# Proteome of human HEK293 cells treated with GSPT1 degraders or cycloheximide (1 to 164 of 329)

Human embryonic kidney HEK293 cells were treated for 24 h with DMSO vehicle, with 1 µM of one of three compounds that degrade GSPT1 (CC-885, BI03058451 or BI01590068), or with cycloheximide. GSPT1 (eRF3a) is a GTPase that works with ETF1 (eRF1) to terminate translation, so removing it slows protein synthesis. CC-885 is a cereblon-binding molecular glue that directs the CRL4-cereblon ubiquitin ligase to GSPT1. Cycloheximide blocks translation elongation outright and so serves as a reference for what happens when synthesis stops.

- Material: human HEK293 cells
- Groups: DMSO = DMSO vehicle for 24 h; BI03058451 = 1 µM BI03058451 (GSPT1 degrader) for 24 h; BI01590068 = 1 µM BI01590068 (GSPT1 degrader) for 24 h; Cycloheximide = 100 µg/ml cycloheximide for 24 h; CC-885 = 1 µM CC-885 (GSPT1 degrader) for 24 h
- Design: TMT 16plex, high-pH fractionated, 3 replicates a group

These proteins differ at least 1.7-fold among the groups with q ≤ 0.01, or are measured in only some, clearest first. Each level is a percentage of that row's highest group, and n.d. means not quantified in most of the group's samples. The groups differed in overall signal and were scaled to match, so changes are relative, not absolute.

Small integral membrane protein 12 (SMIM12) [Q96EX1]: DMSO = 97, BI03058451 = 16, BI01590068 = 100, Cycloheximide = 13, CC-885 = 18; Small EDRK-rich factor 2 (SERF2) [P84101]: DMSO = 100, BI03058451 = 10, BI01590068 = 83, Cycloheximide = 14, CC-885 = 16; Eukaryotic peptide chain release factor GTP-binding subunit ERF3A (GSPT1) [P15170]: DMSO = 91, BI03058451 = 12, BI01590068 = 50, Cycloheximide = 100, CC-885 = 13; Acyl-CoA 6-desaturase (FADS2) [O95864]: DMSO = 87, BI03058451 = 16, BI01590068 = 100, Cycloheximide = 16, CC-885 = 20; Ubiquitin-conjugating enzyme E2 C (UBE2C) [O00762]: DMSO = 100, BI03058451 = 18, BI01590068 = 90, Cycloheximide = 23, CC-885 = 23; Kunitz-type protease inhibitor 2 (SPINT2) [O43291]: DMSO = 87, BI03058451 = 17, BI01590068 = 100, Cycloheximide = 15, CC-885 = 18; Zinc finger protein 100 (ZNF100) [Q8IYN0]: DMSO = 95, BI03058451 = 23, BI01590068 = 100, Cycloheximide = 21, CC-885 = 23; Ribosome-binding protein 1 (RRBP1) [Q9P2E9]: DMSO = 97, BI03058451 = 21, BI01590068 = 100, Cycloheximide = 25, CC-885 = 23; CUE domain-containing protein 2 (CUEDC2) [Q9H467]: DMSO = 99, BI03058451 = 20, BI01590068 = 100, Cycloheximide = 49, CC-885 = 25; Casein kinase I isoform alpha (CSNK1A1) [P48729]: DMSO = 100, BI03058451 = 22, BI01590068 = 96, Cycloheximide = 78, CC-885 = 47; Myeloid leukemia factor 2 (MLF2) [Q15773]: DMSO = 99, BI03058451 = 22, BI01590068 = 100, Cycloheximide = 26, CC-885 = 28; Mitochondrial import inner membrane translocase subunit Tim8 B (TIMM8B) [Q9Y5J9]: DMSO = 100, BI03058451 = 13, BI01590068 = 99, Cycloheximide = 13, CC-885 = 18; Stearoyl-CoA desaturase (SCD) [O00767]: DMSO = 90, BI03058451 = 23, BI01590068 = 100, Cycloheximide = 23, CC-885 = 26; Protein Jumonji (JARID2) [Q92833]: DMSO = 100, BI03058451 = 26, BI01590068 = 95, Cycloheximide = 20, CC-885 = 23; Eukaryotic peptide chain release factor subunit 1 (ETF1) [P62495]: DMSO = 91, BI03058451 = 31, BI01590068 = 78, Cycloheximide = 100, CC-885 = 29; Melanoma-associated antigen D1 (MAGED1) [Q9Y5V3]: DMSO = 100, BI03058451 = 28, BI01590068 = 100, Cycloheximide = 24, CC-885 = 32.
Programmed cell death protein 4 (PDCD4) [Q53EL6]: DMSO = 100, BI03058451 = 20, BI01590068 = 100, Cycloheximide = 23, CC-885 = 25; Mitochondrial import inner membrane translocase subunit Tim17-A (TIMM17A) [Q99595]: DMSO = 98, BI03058451 = 29, BI01590068 = 100, Cycloheximide = 26, CC-885 = 31; Ribosomal biogenesis factor (RBIS) [Q8N0T1]: DMSO = 100, BI03058451 = 21, BI01590068 = 96, Cycloheximide = 20, CC-885 = 22; Histone H3.3 (H3-3A) [P84243]: DMSO = 100, BI03058451 = 24, BI01590068 = 99, Cycloheximide = 26, CC-885 = 30; PCNA-associated factor (PCLAF) [Q15004]: DMSO = 100, BI03058451 = 25, BI01590068 = 91, Cycloheximide = 26, CC-885 = 29; AN1-type zinc finger protein 6 (ZFAND6) [Q6FIF0]: DMSO = 100, BI03058451 = 27, BI01590068 = 98, Cycloheximide = 27, CC-885 = 32; Ubiquitin-conjugating enzyme E2 T (UBE2T) [Q9NPD8]: DMSO = 99, BI03058451 = 34, BI01590068 = 100, Cycloheximide = 31, CC-885 = 38; Amyloid-beta precursor protein (APP) [P05067]: DMSO = 98, BI03058451 = 27, BI01590068 = 100, Cycloheximide = 29, CC-885 = 33; Patatin-like phospholipase domain-containing protein 2 (PNPLA2) [Q96AD5]: DMSO = 98, BI03058451 = 25, BI01590068 = 100, Cycloheximide = 33, CC-885 = 31; Cytochrome b-245 light chain (CYBA) [P13498]: DMSO = 93, BI03058451 = 28, BI01590068 = 100, Cycloheximide = 31, CC-885 = 31; Prostate tumor-overexpressed gene 1 protein (PTOV1) [Q86YD1]: DMSO = 100, BI03058451 = 24, BI01590068 = 99, Cycloheximide = 25, CC-885 = 26; Eukaryotic peptide chain release factor GTP-binding subunit ERF3B (GSPT2) [Q8IYD1]: DMSO = 79, BI03058451 = 20, BI01590068 = 36, Cycloheximide = 100, CC-885 = 23; BCL-6 corepressor (BCOR) [Q6W2J9]: DMSO = 100, BI03058451 = 30, BI01590068 = 99, Cycloheximide = 30, CC-885 = 33; Coiled-coil-helix-coiled-coil-helix domain-containing protein 2 (CHCHD2/CHCHD2P9) [Q9Y6H1]: DMSO = 100, BI03058451 = 28, BI01590068 = 98, Cycloheximide = 30, CC-885 = 30; Protein FAM32A (FAM32A) [Q9Y421]: DMSO = 100, BI03058451 = 32, BI01590068 = 100, Cycloheximide = 32, CC-885 = 33; Calsyntenin-1 (CLSTN1) [O94985]: DMSO = 100, BI03058451 = 25, BI01590068 = 93, Cycloheximide = 29, CC-885 = 32.
Ubiquitin-like protein 5 (UBL5) [Q9BZL1]: DMSO = 100, BI03058451 = 31, BI01590068 = 97, Cycloheximide = 34, CC-885 = 37; Replication termination factor 2 (RTF2) [Q9BY42]: DMSO = 100, BI03058451 = 36, BI01590068 = 100, Cycloheximide = 37, CC-885 = 38; Histone chaperone ASF1B (ASF1B) [Q9NVP2]: DMSO = 100, BI03058451 = 36, BI01590068 = 99, Cycloheximide = 35, CC-885 = 36; Retrotransposon Gag-like protein 8C (RTL8C/RTL8B) [A6ZKI3]: DMSO = 94, BI03058451 = 35, BI01590068 = 100, Cycloheximide = 37, CC-885 = 36; Lysine-specific demethylase 4B (KDM4B) [O94953]: DMSO = 96, BI03058451 = 37, BI01590068 = 100, Cycloheximide = 34, CC-885 = 39; Geminin (GMNN) [O75496]: DMSO = 100, BI03058451 = 29, BI01590068 = 90, Cycloheximide = 33, CC-885 = 34; F-box only protein 5 (FBXO5) [Q9UKT4]: DMSO = 100, BI03058451 = 29, BI01590068 = 94, Cycloheximide = 45, CC-885 = 35; Amyloid beta precursor like protein 2 (APLP2) [Q06481]: DMSO = 100, BI03058451 = 35, BI01590068 = 98, Cycloheximide = 36, CC-885 = 40; MORF4 family-associated protein 1 (MRFAP1) [Q9Y605]: DMSO = 90, BI03058451 = 23, BI01590068 = 100, Cycloheximide = 26, CC-885 = 28; Protein CEBPZOS (CEBPZOS) [A8MTT3]: DMSO = 98, BI03058451 = 36, BI01590068 = 100, Cycloheximide = 33, CC-885 = 40; Protein LYRIC (MTDH) [Q86UE4]: DMSO = 95, BI03058451 = 38, BI01590068 = 100, Cycloheximide = 40, CC-885 = 40; Phorbol-12-myristate-13-acetate-induced protein 1 (PMAIP1) [Q13794]: DMSO = 100, BI03058451 = 45, BI01590068 = 100, Cycloheximide = 31, CC-885 = 53; Laminin subunit beta-2 (LAMB2) [P55268]: DMSO = 100, BI03058451 = 31, BI01590068 = 86, Cycloheximide = 36, CC-885 = 35; E3 ubiquitin-protein ligase RNF14 (RNF14) [Q9UBS8]: DMSO = 97, BI03058451 = 34, BI01590068 = 100, Cycloheximide = 89, CC-885 = 31; Cystatin-C (CST3) [P01034]: DMSO = 98, BI03058451 = 34, BI01590068 = 100, Cycloheximide = 30, CC-885 = 31; Epithelial discoidin domain-containing receptor 1 (DDR1) [Q08345]: DMSO = 84, BI03058451 = 35, BI01590068 = 100, Cycloheximide = 35, CC-885 = 41.
Zinc finger protein 30 (ZNF30) [P17039]: DMSO = 100, BI03058451 = 40, BI01590068 = 100, Cycloheximide = 34, CC-885 = 36; Progranulin (GRN) [P28799]: DMSO = 97, BI03058451 = 32, BI01590068 = 100, Cycloheximide = 37, CC-885 = 36; Golgi membrane protein 1 (GOLM1) [Q8NBJ4]: DMSO = 100, BI03058451 = 34, BI01590068 = 99, Cycloheximide = 37, CC-885 = 38; AN1-type zinc finger protein 5 (ZFAND5) [O76080]: DMSO = 100, BI03058451 = 31, BI01590068 = 96, Cycloheximide = 29, CC-885 = 36; BRCA2-interacting transcriptional repressor EMSY (EMSY) [Q7Z589]: DMSO = 100, BI03058451 = 33, BI01590068 = 68, Cycloheximide = 94, CC-885 = 38; Tax1-binding protein 1 (TAX1BP1) [Q86VP1]: DMSO = 100, BI03058451 = 38, BI01590068 = 98, Cycloheximide = 38, CC-885 = 40; Laminin subunit gamma-1 (LAMC1) [P11047]: DMSO = 100, BI03058451 = 39, BI01590068 = 100, Cycloheximide = 38, CC-885 = 39; E3 ubiquitin-protein ligase Praja-2 (PJA2) [O43164]: DMSO = 99, BI03058451 = 36, BI01590068 = 100, Cycloheximide = 36, CC-885 = 43; Testis-specific Y-encoded-like protein 1 (TSPYL1) [Q9H0U9]: DMSO = 98, BI03058451 = 40, BI01590068 = 100, Cycloheximide = 33, CC-885 = 43; Thymidylate synthase (TYMS) [P04818]: DMSO = 100, BI03058451 = 33, BI01590068 = 92, Cycloheximide = 34, CC-885 = 34; HLA class I histocompatibility antigen, C alpha chain (HLA-C) [P10321]: DMSO = 100, BI03058451 = 36, BI01590068 = 93, Cycloheximide = 38, CC-885 = 36; Cell division cycle protein 20 homolog (CDC20) [Q12834]: DMSO = 100, BI03058451 = 41, BI01590068 = 100, Cycloheximide = 35, CC-885 = 38; Transcription elongation factor A protein-like 4 (TCEAL4) [Q96EI5]: DMSO = 100, BI03058451 = 41, BI01590068 = 100, Cycloheximide = 37, CC-885 = 42; G2/mitotic-specific cyclin-B2 (CCNB2) [O95067]: DMSO = 100, BI03058451 = 39, BI01590068 = 98, Cycloheximide = 42, CC-885 = 38; Centromere protein M (CENPM) [Q9NSP4]: DMSO = 95, BI03058451 = 38, BI01590068 = 100, Cycloheximide = 51, CC-885 = 43; SIN3-HDAC complex-associated factor (SINHCAF) [Q9NP50]: DMSO = 100, BI03058451 = 37, BI01590068 = 89, Cycloheximide = 33, CC-885 = 40.
Mortality factor 4-like protein 1 (MORF4L1) [Q9UBU8]: DMSO = 100, BI03058451 = 40, BI01590068 = 98, Cycloheximide = 42, CC-885 = 42; von Hippel-Lindau disease tumor suppressor (VHL) [P40337]: DMSO = 98, BI03058451 = 38, BI01590068 = 100, Cycloheximide = 39, CC-885 = 40; Protein phosphatase Slingshot homolog 3 (SSH3) [Q8TE77]: DMSO = 100, BI03058451 = 35, BI01590068 = 100, Cycloheximide = 38, CC-885 = 39; Lanosterol 14-alpha demethylase (CYP51A1) [Q16850]: DMSO = 53, BI03058451 = 42, BI01590068 = 100, Cycloheximide = 35, CC-885 = 37; Serine/threonine-protein kinase Chk1 (CHEK1) [O14757]: DMSO = 100, BI03058451 = 42, BI01590068 = 98, Cycloheximide = 53, CC-885 = 45; Short transient receptor potential channel 4-associated protein (TRPC4AP) [Q8TEL6]: DMSO = 98, BI03058451 = 40, BI01590068 = 100, Cycloheximide = 37, CC-885 = 40; Mitogen-activated protein kinase 14 (MAPK14) [Q16539]: DMSO = 99, BI03058451 = 42, BI01590068 = 100, Cycloheximide = 66, CC-885 = 41; DNA polymerase kappa (POLK) [Q9UBT6]: DMSO = 100, BI03058451 = 37, BI01590068 = 100, Cycloheximide = 30, CC-885 = 35; Cyclin-dependent kinases regulatory subunit 1 (CKS1B) [P61024]: DMSO = 100, BI03058451 = 42, BI01590068 = 93, Cycloheximide = 41, CC-885 = 44; Mortality factor 4-like protein 2 (MORF4L2) [Q15014]: DMSO = 99, BI03058451 = 38, BI01590068 = 100, Cycloheximide = 41, CC-885 = 46; Ubiquitin-conjugating enzyme E2 S (UBE2S) [Q16763]: DMSO = 100, BI03058451 = 47, BI01590068 = 98, Cycloheximide = 39, CC-885 = 48; Histone RNA hairpin-binding protein (SLBP) [Q14493]: DMSO = 100, BI03058451 = 48, BI01590068 = 94, Cycloheximide = 40, CC-885 = 46; mRNA decay activator protein ZFP36L2 (ZFP36L2) [P47974]: DMSO = 100, BI03058451 = 47, BI01590068 = 98, Cycloheximide = 46, CC-885 = 42; E3 ubiquitin-protein ligase RNF138 (RNF138) [Q8WVD3]: DMSO = 100, BI03058451 = 32, BI01590068 = 93, Cycloheximide = 32, CC-885 = 39; Lathosterol oxidase (SC5D) [O75845]: DMSO = 94, BI03058451 = 45, BI01590068 = 100, Cycloheximide = 46, CC-885 = 48; Ephrin type-A receptor 7 (EPHA7) [Q15375]: DMSO = 97, BI03058451 = 44, BI01590068 = 100, Cycloheximide = 49, CC-885 = 45.
Zinc finger protein 573 (ZNF573) [Q86YE8]: DMSO = 100, BI03058451 = 48, BI01590068 = 95, Cycloheximide = 41, CC-885 = 44; SH3KBP1-binding protein 1 (SHKBP1) [Q8TBC3]: DMSO = 100, BI03058451 = 49, BI01590068 = 100, Cycloheximide = 46, CC-885 = 50; Ethanolamine kinase 1 (ETNK1) [Q9HBU6]: DMSO = 100, BI03058451 = 39, BI01590068 = 97, Cycloheximide = 38, CC-885 = 45; Outer kinetochore KNL1 complex subunit ZWINT (ZWINT) [O95229]: DMSO = 100, BI03058451 = 40, BI01590068 = 99, Cycloheximide = 43, CC-885 = 48; E3 ubiquitin-protein ligase UHRF1 (UHRF1) [Q96T88]: DMSO = 100, BI03058451 = 74, BI01590068 = 98, Cycloheximide = 42, CC-885 = 56; Gamma-aminobutyric acid receptor-associated protein (GABARAP) [O95166]: DMSO = 100, BI03058451 = 42, BI01590068 = 88, Cycloheximide = 38, CC-885 = 43; F-box/WD repeat-containing protein 11 (FBXW11) [Q9UKB1]: DMSO = 100, BI03058451 = 46, BI01590068 = 98, Cycloheximide = 51, CC-885 = 51; Translation initiation factor eIF2 assembly protein (CDC123) [O75794]: DMSO = 100, BI03058451 = 48, BI01590068 = 95, Cycloheximide = 48, CC-885 = 47; Translation machinery-associated protein 7 (TMA7) [Q9Y2S6]: DMSO = 100, BI03058451 = 34, BI01590068 = 78, Cycloheximide = 67, CC-885 = 33; Cyclin-dependent kinase 17 (CDK17) [Q00537]: DMSO = 100, BI03058451 = 50, BI01590068 = 98, Cycloheximide = 46, CC-885 = 49; Transcription factor E2-alpha (TCF3) [P15923]: DMSO = 100, BI03058451 = 36, BI01590068 = 93, Cycloheximide = 44, CC-885 = 40; Signal transducer and activator of transcription 3 (STAT3) [P40763]: DMSO = 100, BI03058451 = 48, BI01590068 = 100, Cycloheximide = 78, CC-885 = 50; Unconventional myosin-X (MYO10) [Q9HD67]: DMSO = 100, BI03058451 = 45, BI01590068 = 96, Cycloheximide = 43, CC-885 = 38; TRPM8 channel-associated factor 1 (TCAF1) [Q9Y4C2]: DMSO = 100, BI03058451 = 47, BI01590068 = 100, Cycloheximide = 44, CC-885 = 47; Ataxin-10 (ATXN10) [Q9UBB4]: DMSO = 100, BI03058451 = 43, BI01590068 = 94, Cycloheximide = 46, CC-885 = 46; Nidogen-1 (NID1) [P14543]: DMSO = 100, BI03058451 = 42, BI01590068 = 88, Cycloheximide = 40, CC-885 = 45.
Integral membrane protein 2B (ITM2B) [Q9Y287]: DMSO = 95, BI03058451 = 46, BI01590068 = 100, Cycloheximide = 43, CC-885 = 43; Clusterin (CLU) [P10909]: DMSO = 96, BI03058451 = 36, BI01590068 = 100, Cycloheximide = 44, CC-885 = 38; Midkine (MDK) [P21741]: DMSO = 90, BI03058451 = 39, BI01590068 = 100, Cycloheximide = 42, CC-885 = 44; Glypican-4 (GPC4) [O75487]: DMSO = 100, BI03058451 = 40, BI01590068 = 99, Cycloheximide = 40, CC-885 = 39; Origin recognition complex subunit 6 (ORC6) [Q9Y5N6]: DMSO = 100, BI03058451 = 47, BI01590068 = 94, Cycloheximide = 50, CC-885 = 48; Cell division cycle-associated 7-like protein (CDCA7L) [Q96GN5]: DMSO = 100, BI03058451 = 45, BI01590068 = 100, Cycloheximide = 43, CC-885 = 49; Zinc finger protein 711 (ZNF711) [Q9Y462]: DMSO = 100, BI03058451 = 47, BI01590068 = 94, Cycloheximide = 49, CC-885 = 48; Collagen alpha-1(IV) chain (COL4A1/COL4A5) [P02462]: DMSO = 100, BI03058451 = 40, BI01590068 = 82, Cycloheximide = 37, CC-885 = 37; Protein YIPF4 (YIPF4) [Q9BSR8]: DMSO = 90, BI03058451 = 61, BI01590068 = 100, Cycloheximide = 41, CC-885 = 55; Gametogenetin-binding protein 2 (GGNBP2) [Q9H3C7]: DMSO = 100, BI03058451 = 67, BI01590068 = 97, Cycloheximide = 42, CC-885 = 65; Protein PIMREG (PIMREG) [Q9BSJ6]: DMSO = 93, BI03058451 = 45, BI01590068 = 100, Cycloheximide = 45, CC-885 = 44; Protein wntless homolog (WLS) [Q5T9L3]: DMSO = 98, BI03058451 = 43, BI01590068 = 100, Cycloheximide = 44, CC-885 = 46; Prolyl endopeptidase-like (PREPL) [Q4J6C6]: DMSO = 97, BI03058451 = 50, BI01590068 = 100, Cycloheximide = 50, CC-885 = 52; S-phase kinase-associated protein 2 (SKP2) [Q13309]: DMSO = 100, BI03058451 = 39, BI01590068 = 95, Cycloheximide = 40, CC-885 = 45; Prenylated Rab acceptor protein 1 (RABAC1) [Q9UI14]: DMSO = 89, BI03058451 = 45, BI01590068 = 100, Cycloheximide = 50, CC-885 = 48; Guanine nucleotide-binding protein-like 3-like protein (GNL3L) [Q9NVN8]: DMSO = 100, BI03058451 = 50, BI01590068 = 99, Cycloheximide = 53, CC-885 = 51.
Sorting nexin-17 (SNX17) [Q15036]: DMSO = 96, BI03058451 = 45, BI01590068 = 100, Cycloheximide = 42, CC-885 = 44; StAR-related lipid transfer protein 7, mitochondrial (STARD7) [Q9NQZ5]: DMSO = 98, BI03058451 = 49, BI01590068 = 100, Cycloheximide = 50, CC-885 = 51; RAD51-associated protein 1 (RAD51AP1) [Q96B01]: DMSO = 100, BI03058451 = 48, BI01590068 = 99, Cycloheximide = 50, CC-885 = 50; Transcription factor 4 (TCF4) [P15884]: DMSO = 98, BI03058451 = 48, BI01590068 = 100, Cycloheximide = 51, CC-885 = 50; Centromere protein F (CENPF) [P49454]: DMSO = 100, BI03058451 = 55, BI01590068 = 99, Cycloheximide = 50, CC-885 = 59; Centromere protein H (CENPH) [Q9H3R5]: DMSO = 100, BI03058451 = 49, BI01590068 = 98, Cycloheximide = 50, CC-885 = 52; Putative monooxygenase p33MONOX (KIAA1191) [Q96A73]: DMSO = 100, BI03058451 = 47, BI01590068 = 93, Cycloheximide = 51, CC-885 = 50; Protein C1orf43 (C1orf43) [Q9BWL3]: DMSO = 91, BI03058451 = 47, BI01590068 = 100, Cycloheximide = 43, CC-885 = 44; Tripartite motif-containing protein 26 (TRIM26) [Q12899]: DMSO = 100, BI03058451 = 47, BI01590068 = 97, Cycloheximide = 66, CC-885 = 49; Vacuolar ATPase assembly protein VMA12 (VMA12) [Q8N511]: DMSO = 96, BI03058451 = 51, BI01590068 = 100, Cycloheximide = 52, CC-885 = 53; Cell cycle progression protein 1 (CCPG1) [Q9ULG6]: DMSO = 99, BI03058451 = 43, BI01590068 = 100, Cycloheximide = 39, CC-885 = 50; Tetratricopeptide repeat protein 12 (TTC12) [Q9H892]: DMSO = 100, BI03058451 = 49, BI01590068 = 93, Cycloheximide = 49, CC-885 = 45; Endonuclease G, mitochondrial (ENDOG) [Q14249]: DMSO = 100, BI03058451 = 48, BI01590068 = 99, Cycloheximide = 50, CC-885 = 53; Serine/threonine-protein kinase PLK1 (PLK1) [P53350]: DMSO = 100, BI03058451 = 44, BI01590068 = 99, Cycloheximide = 56, CC-885 = 47; Cyclin-D1-binding protein 1 (CCNDBP1) [O95273]: DMSO = 100, BI03058451 = 46, BI01590068 = 98, Cycloheximide = 55, CC-885 = 55; Eukaryotic translation initiation factor 2-alpha kinase 1 (EIF2AK1) [Q9BQI3]: DMSO = 100, BI03058451 = 51, BI01590068 = 99, Cycloheximide = 49, CC-885 = 53.
DDB1- and CUL4-associated factor 7 (DCAF7) [P61962]: DMSO = 100, BI03058451 = 52, BI01590068 = 100, Cycloheximide = 53, CC-885 = 56; Ankyrin repeat and SOCS box protein 3 (ASB3) [Q9Y575]: DMSO = 96, BI03058451 = 44, BI01590068 = 100, Cycloheximide = 45, CC-885 = 47; Ataxin-7-like protein 3B (ATXN7L3B) [Q96GX2]: DMSO = 89, BI03058451 = 49, BI01590068 = 100, Cycloheximide = 45, CC-885 = 51; Slit homolog 2 protein (SLIT2) [O94813]: DMSO = 100, BI03058451 = 37, BI01590068 = 96, Cycloheximide = 37, CC-885 = 38; Transcription initiation factor TFIID subunit 7 (TAF7) [Q15545]: DMSO = 100, BI03058451 = 51, BI01590068 = 98, Cycloheximide = 50, CC-885 = 51; Ankyrin repeat and SOCS box protein 6 (ASB6) [Q9NWX5]: DMSO = 95, BI03058451 = 49, BI01590068 = 100, Cycloheximide = 47, CC-885 = 54; Denticleless protein homolog (DTL) [Q9NZJ0]: DMSO = 100, BI03058451 = 46, BI01590068 = 99, Cycloheximide = 51, CC-885 = 48; Cyclin-dependent kinases regulatory subunit 2 (CKS2) [P33552]: DMSO = 100, BI03058451 = 45, BI01590068 = 97, Cycloheximide = 48, CC-885 = 48; Retrotransposon-derived protein PEG10 (PEG10) [Q86TG7]: DMSO = 94, BI03058451 = 52, BI01590068 = 100, Cycloheximide = 55, CC-885 = 55; Kelch domain-containing protein 3 (KLHDC3) [Q9BQ90]: DMSO = 99, BI03058451 = 48, BI01590068 = 100, Cycloheximide = 48, CC-885 = 47; HLA class I histocompatibility antigen, A alpha chain (HLA-A) [P04439]: DMSO = 100, BI03058451 = 51, BI01590068 = 99, Cycloheximide = 49, CC-885 = 50; DnaJ homolog subfamily B member 14 (DNAJB14) [Q8TBM8]: DMSO = 100, BI03058451 = 54, BI01590068 = 96, Cycloheximide = 53, CC-885 = 54; EGF-like repeat and discoidin I-like domain-containing protein 3 (EDIL3) [O43854]: DMSO = 94, BI03058451 = 37, BI01590068 = 100, Cycloheximide = 36, CC-885 = 38; Vacuolar ATPase assembly protein VMA22 (VMA22) [Q96NT0]: DMSO = 97, BI03058451 = 48, BI01590068 = 100, Cycloheximide = 52, CC-885 = 57; Serine/threonine-protein kinase 25 (STK25) [O00506]: DMSO = 100, BI03058451 = 50, BI01590068 = 97, Cycloheximide = 54, CC-885 = 53; Serine/threonine-protein kinase RIO2 (RIOK2) [Q9BVS4]: DMSO = 99, BI03058451 = 50, BI01590068 = 100, Cycloheximide = 52, CC-885 = 46.
ATPase family AAA domain-containing protein 2 (ATAD2) [Q6PL18]: DMSO = 100, BI03058451 = 50, BI01590068 = 97, Cycloheximide = 54, CC-885 = 56; Testis-expressed protein 30 (TEX30) [Q5JUR7]: DMSO = 100, BI03058451 = 45, BI01590068 = 95, Cycloheximide = 72, CC-885 = 49; Renin receptor (ATP6AP2) [O75787]: DMSO = 98, BI03058451 = 54, BI01590068 = 100, Cycloheximide = 55, CC-885 = 54; Lysine-specific demethylase 5C (KDM5C) [P41229]: DMSO = 100, BI03058451 = 54, BI01590068 = 93, Cycloheximide = 54, CC-885 = 57; Cytochrome c oxidase assembly factor 5 (COA5) [Q86WW8]: DMSO = 100, BI03058451 = 52, BI01590068 = 85, Cycloheximide = 49, CC-885 = 53; Small kinetochore-associated protein (KNSTRN) [Q9Y448]: DMSO = 100, BI03058451 = 60, BI01590068 = 96, Cycloheximide = 53, CC-885 = 60; Prosaposin (PSAP) [P07602]: DMSO = 92, BI03058451 = 44, BI01590068 = 100, Cycloheximide = 48, CC-885 = 48; Protein MCM10 homolog (MCM10) [Q7L590]: DMSO = 100, BI03058451 = 52, BI01590068 = 91, Cycloheximide = 51, CC-885 = 57; Calcium-binding and coiled-coil domain-containing protein 2 (CALCOCO2) [Q13137]: DMSO = 100, BI03058451 = 53, BI01590068 = 100, Cycloheximide = 51, CC-885 = 56; Acyl-CoA (8-3)-desaturase (FADS1) [O60427]: DMSO = 100, BI03058451 = 50, BI01590068 = 99, Cycloheximide = 50, CC-885 = 55; Casein kinase I isoform epsilon (CSNK1E) [P49674]: DMSO = 100, BI03058451 = 55, BI01590068 = 100, Cycloheximide = 59, CC-885 = 58; Protein zer-1 homolog (ZER1) [Q7Z7L7]: DMSO = 100, BI03058451 = 52, BI01590068 = 98, Cycloheximide = 48, CC-885 = 57; Lysine-specific demethylase 5B (KDM5B) [Q9UGL1]: DMSO = 100, BI03058451 = 52, BI01590068 = 100, Cycloheximide = 52, CC-885 = 61; Zinc finger HIT domain-containing protein 3 (ZNHIT3) [Q15649]: DMSO = 94, BI03058451 = 47, BI01590068 = 100, Cycloheximide = 46, CC-885 = 47; Beta-1,4-glucuronyltransferase 1 (B4GAT1) [O43505]: DMSO = 95, BI03058451 = 58, BI01590068 = 100, Cycloheximide = 51, CC-885 = 55; Overexpressed in colon carcinoma 1 protein (OCC1) [Q8TAD7]: DMSO = 97, BI03058451 = 41, BI01590068 = 100, Cycloheximide = 48, CC-885 = 54.
Ubiquitin-conjugating enzyme E2 B (UBE2B) [P63146]: DMSO = 98, BI03058451 = 53, BI01590068 = 100, Cycloheximide = 59, CC-885 = 55; Box C/D snoRNA protein 1 (ZNHIT6) [Q9NWK9]: DMSO = 97, BI03058451 = 51, BI01590068 = 100, Cycloheximide = 51, CC-885 = 50; Mpv17-like protein 2 (MPV17L2) [Q567V2]: DMSO = 93, BI03058451 = 49, BI01590068 = 100, Cycloheximide = 62, CC-885 = 53; Sialidase-1 (NEU1) [Q99519]: DMSO = 96, BI03058451 = 53, BI01590068 = 100, Cycloheximide = 53, CC-885 = 53.

GSPT1 falls steeply with BI03058451 and CC-885 but only to about half with BI01590068, whose profile otherwise stays close to DMSO apart from a fall in GSPT2. The proteins that fall together with BI03058451, CC-885 and cycloheximide, such as UBE2C, PDCD4, PCLAF and SERF2, are typically short-lived, which fits a loss of new synthesis rather than targeted degradation of each protein. The termination partners ETF1 and GSPT2 also drop with the two stronger degraders but not with cycloheximide.